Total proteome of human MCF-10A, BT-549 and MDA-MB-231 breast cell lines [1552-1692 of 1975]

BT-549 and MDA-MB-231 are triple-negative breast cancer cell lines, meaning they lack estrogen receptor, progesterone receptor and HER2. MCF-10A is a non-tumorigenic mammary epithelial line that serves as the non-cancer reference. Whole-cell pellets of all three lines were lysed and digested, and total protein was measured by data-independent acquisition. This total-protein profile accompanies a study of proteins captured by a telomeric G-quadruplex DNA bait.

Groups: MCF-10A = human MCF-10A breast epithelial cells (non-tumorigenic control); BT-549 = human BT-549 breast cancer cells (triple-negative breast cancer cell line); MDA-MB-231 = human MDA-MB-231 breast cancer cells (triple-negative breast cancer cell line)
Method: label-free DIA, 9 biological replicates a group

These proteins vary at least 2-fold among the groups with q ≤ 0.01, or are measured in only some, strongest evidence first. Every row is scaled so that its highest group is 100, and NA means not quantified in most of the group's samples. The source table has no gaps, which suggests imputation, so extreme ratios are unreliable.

Symbol	Protein id	Description	MCF-10A	BT-549	MDA-MB-231
HRH1	P35367	Histamine H1 receptor	27	100	30
XPNPEP1	Q9NQW7	Xaa-Pro aminopeptidase 1	100	38	92
MARK2	Q7KZI7	Serine/threonine-protein kinase MARK2	22	33	100
NOL6	Q9H6R4	Nucleolar protein 6	100	52	37
UTP18	Q9Y5J1	U3 small nucleolar RNA-associated protein 18 homolog	100	52	47
SLIRP	Q9GZT3	SRA stem-loop-interacting RNA-binding protein, mitochondrial	100	49	55
RPS6KA4	O75676	Ribosomal protein S6 kinase alpha-4	62	25	100
DNAJB6	O75190	DnaJ homolog subfamily B member 6	24	37	100
PLCB3	Q01970	1-phosphatidylinositol 4,5-bisphosphate phosphodiesterase beta-3	78	46	100
NGDN	Q8NEJ9	Neuroguidin	100	50	31
TRIR	Q9BQ61	Telomerase RNA component interacting RNase	49	86	100
UHRF1	Q96T88	E3 ubiquitin-protein ligase UHRF1	44	56	100
TXNRD2	Q9NNW7	Thioredoxin reductase 2, mitochondrial	100	23	29
NEK9	Q8TD19	Serine/threonine-protein kinase Nek9	22	98	100
PJA2	O43164	E3 ubiquitin-protein ligase Praja-2	100	34	18
MRPL49	Q13405	Large ribosomal subunit protein mL49	100	41	41
HMGCS1	Q01581	Hydroxymethylglutaryl-CoA synthase, cytoplasmic	100	85	49
NUFIP2	Q7Z417	FMR1-interacting protein NUFIP2	97	43	100
TANC1	Q9C0D5	Protein TANC1	100	28	87
COA4	Q9NYJ1	Cytochrome c oxidase assembly factor 4 homolog, mitochondrial	84	100	24
TIMM10	P62072	Mitochondrial import inner membrane translocase subunit Tim10	100	73	42
RBM15	Q96T37	RNA-binding protein 15	43	100	46
DNAJB1	P25685	DnaJ homolog subfamily B member 1	70	48	100
QPCTL	Q9NXS2	Glutaminyl-peptide cyclotransferase-like protein	52	100	7
AAMP	Q13685	Angio-associated migratory cell protein	99	33	100
THOC6	Q86W42	THO complex subunit 6	37	100	47
EEA1	Q15075	Early endosome antigen 1	49	100	74
RETREG3	Q86VR2	Reticulophagy regulator 3	85	29	100
CDK6	Q00534	Cyclin-dependent kinase 6	65	35	100
STX7	O15400	Syntaxin-7	46	100	85
IPO11	Q9UI26	Importin-11	26	100	60
SHMT1	P34896	Serine hydroxymethyltransferase, cytosolic	21	59	100
REXO2	Q9Y3B8	Oligoribonuclease, mitochondrial	41	51	100
ACAA1	P09110	3-ketoacyl-CoA thiolase, peroxisomal	100	46	63
GOLIM4	O00461	Golgi integral membrane protein 4	100	82	33
MFF	Q9GZY8	Mitochondrial fission factor	50	100	24
MPST	P25325	3-mercaptopyruvate sulfurtransferase	100	67	49
UFL1	O94874	E3 UFM1-protein ligase 1	100	69	42
RBM28	Q9NW13	RNA-binding protein 28	100	43	34
ZRANB2	O95218	Zinc finger Ran-binding domain-containing protein 2	57	100	48
TMUB1	Q9BVT8	Transmembrane and ubiquitin-like domain-containing protein 1	27	92	100
SORBS3	O60504	Vinexin	31	100	29
NUF2	Q9BZD4	Kinetochore protein Nuf2	34	81	100
CMAS	Q8NFW8	N-acylneuraminate cytidylyltransferase	100	37	79
POLDIP2	Q9Y2S7	Polymerase delta-interacting protein 2	100	38	50
POLDIP3	Q9BY77	Polymerase delta-interacting protein 3	38	50	100
PRAG1	Q86YV5	Inactive tyrosine-protein kinase PRAG1	21	37	100
TOP2A	P11388	DNA topoisomerase 2-alpha	46	72	100
BOP1	Q14137	Ribosome biogenesis protein BOP1	91	100	47
MAK16	Q9BXY0	Protein MAK16 homolog	100	76	27
UBL5	Q9BZL1	Ubiquitin-like protein 5	46	62	100
H2AX	P16104	Histone H2AX	100	50	61
PWP1	Q13610	Periodic tryptophan protein 1 homolog	39	100	46
TACC1	O75410	Transforming acidic coiled-coil-containing protein 1	32	96	100
STAU1	O95793	Double-stranded RNA-binding protein Staufen homolog 1	45	98	100
PDLIM2	Q96JY6	PDZ and LIM domain protein 2	57	100	43
WDR55	Q9H6Y2	WD repeat-containing protein 55	64	100	34
ZNF622	Q969S3	Cytoplasmic 60S subunit biogenesis factor ZNF622	40	71	100
TACO1	Q9BSH4	Translational activator of cytochrome c oxidase 1	100	35	42
PFDN4	Q9NQP4	Prefoldin subunit 4	31	51	100
LARP1	Q6PKG0	La-related protein 1	100	92	50
GOLGA2	Q08379	Golgin subfamily A member 2	44	100	80
FASTKD5	Q7L8L6	FAST kinase domain-containing protein 5, mitochondrial	100	60	23
TM9SF2	Q99805	Transmembrane 9 superfamily member 2	76	100	48
NDUFAB1	O14561	Acyl carrier protein, mitochondrial	100	56	26
ITGA5	P08648	Integrin alpha-5	100	38	84
MAGT1	Q9H0U3	Dolichyl-diphosphooligosaccharide--protein glycosyltransferase subunit MAGT1	63	100	50
PM20D2	Q8IYS1	Xaa-Arg dipeptidase	85	29	100
RRP15	Q9Y3B9	RRP15-like protein	100	45	46
ACAD9	Q9H845	Complex I assembly factor ACAD9, mitochondrial	100	71	49
CLCC1	Q96S66	Chloride channel CLIC-like protein 1	40	100	38
RCN2	Q14257	Reticulocalbin-2	100	38	64
RSU1	Q15404	Ras suppressor protein 1	44	100	75
UBL7	Q96S82	Ubiquitin-like protein 7	30	100	52
NPLOC4	Q8TAT6	Nuclear protein localization protein 4 homolog	39	57	100
PPP6C	O00743	Serine/threonine-protein phosphatase 6 catalytic subunit	35	77	100
GALNT2	Q10471	Polypeptide N-acetylgalactosaminyltransferase 2	76	100	48
XPO4	Q9C0E2	Exportin-4	41	100	28
SMARCD2	Q92925	SWI/SNF-related matrix-associated actin-dependent regulator of chromatin subfamily D member 2	100	42	67
RAB3GAP2	Q9H2M9	Rab3 GTPase-activating protein non-catalytic subunit	100	42	77
ZFPL1	O95159	Zinc finger protein-like 1	30	68	100
C8orf33	Q9H7E9	UPF0488 protein C8orf33	88	100	39
ELMO2	Q96JJ3	Engulfment and cell motility protein 2	28	54	100
RIOX1	Q9H6W3	Ribosomal oxygenase 1	10	94	100
H2AC21	Q8IUE6	Histone H2A type 2-B	100	38	44
AGK	Q53H12	Acylglycerol kinase, mitochondrial	86	100	46
TMEM214	Q6NUQ4	Transmembrane protein 214	100	88	38
UBE2E2	Q96LR5	Ubiquitin-conjugating enzyme E2 E2	38	100	51
AGRN	O00468	Agrin	67	31	100
FDX1	P10109	Adrenodoxin, mitochondrial	100	42	74
CSK	P41240	Tyrosine-protein kinase CSK	76	35	100
JMJD6	Q6NYC1	Bifunctional arginine demethylase and lysyl-hydroxylase JMJD6	20	100	31
SCO2	O43819	Protein SCO2 homolog, mitochondrial	100	90	48
LRRFIP2	Q9Y608	Leucine-rich repeat flightless-interacting protein 2	33	100	83
CAPZA2	P47755	F-actin-capping protein subunit alpha-2	38	85	100
SUN2	Q9UH99	SUN domain-containing protein 2	100	45	38
GGPS1	O95749	Geranylgeranyl pyrophosphate synthase	100	98	18
STEAP3	Q658P3	Metalloreductase STEAP3	100	39	85
FLOT2	Q14254	Flotillin-2	43	55	100
ABI1	Q8IZP0	Abl interactor 1	46	69	100
PRKAR1A	P10644	cAMP-dependent protein kinase type I-alpha regulatory subunit	46	79	100
RAB5A	P20339	Ras-related protein Rab-5A	49	59	100
NOL7	Q9UMY1	U3 small nucleolar RNA-associated protein NOL7	100	25	90
FXR1	P51114	RNA-binding protein FXR1	43	100	99
SEC62	Q99442	Translocation protein SEC62	100	39	61
ARID1A	O14497	AT-rich interactive domain-containing protein 1A	71	100	32
CENPV	Q7Z7K6	Centromere protein V	34	100	24
NXN	Q6DKJ4	Nucleoredoxin	45	88	100
BLMH	Q13867	Bleomycin hydrolase	49	40	100
EMG1	Q92979	Ribosomal RNA small subunit methyltransferase NEP1	100	49	41
PRRC1	Q96M27	Protein PRRC1	49	100	47
SKIC2	Q15477	Superkiller complex protein 2	91	100	33
NELFB	Q8WX92	Negative elongation factor B	46	71	100
WIZ	O95785	Protein Wiz	36	100	74
CDS2	O95674	Phosphatidate cytidylyltransferase 2	36	100	27
CHMP4A	Q9BY43	Charged multivesicular body protein 4a	95	100	49
UTP6	Q9NYH9	U3 small nucleolar RNA-associated protein 6 homolog	100	31	32
COA7	Q96BR5	Cytochrome c oxidase assembly factor 7	99	100	47
FLYWCH2	Q96CP2	FLYWCH family member 2	54	100	48
CDIPT	O14735	CDP-diacylglycerol--inositol 3-phosphatidyltransferase	100	89	48
DDX20	Q9UHI6	Probable ATP-dependent RNA helicase DDX20	22	100	81
PSMG1	O95456	Proteasome assembly chaperone 1	42	73	100
CD151	P48509	CD151 antigen	74	50	100
XRCC4	Q13426	DNA repair protein XRCC4	39	100	92
UBXN1	Q04323	UBX domain-containing protein 1	48	100	83
PLS1	Q14651	Plastin-1	30	100	61
KPNA6	O60684	Importin subunit alpha-7	43	100	84
ABCD3	P28288	ATP-binding cassette sub-family D member 3	41	43	100
PITPNA	Q00169	Phosphatidylinositol transfer protein alpha isoform	43	100	36
BOD1L1	Q8NFC6	Biorientation of chromosomes in cell division protein 1-like 1	41	15	100
SERF2	P84101	Small EDRK-rich factor 2	73	40	100
CD2BP2	O95400	CD2 antigen cytoplasmic tail-binding protein 2	41	100	50
TM9SF1	O15321	Transmembrane 9 superfamily member 1	37	100	40
CYBRD1	Q53TN4	Plasma membrane ascorbate-dependent reductase CYBRD1	32	26	100
FXR2	P51116	RNA-binding protein FXR2	43	100	89
SMARCC2	Q8TAQ2	SWI/SNF complex subunit SMARCC2	50	100	60
POLR1A	O95602	DNA-directed RNA polymerase I subunit RPA1	100	95	19
BMS1	Q14692	Ribosome biogenesis protein BMS1 homolog	100	61	41
NOP10	Q9NPE3	H/ACA ribonucleoprotein complex subunit 3	100	63	34
DIDO1	Q9BTC0	Death-inducer obliterator 1	75	100	49
BAIAP2L1	Q9UHR4	BAR/IMD domain-containing adapter protein 2-like 1	81	31	100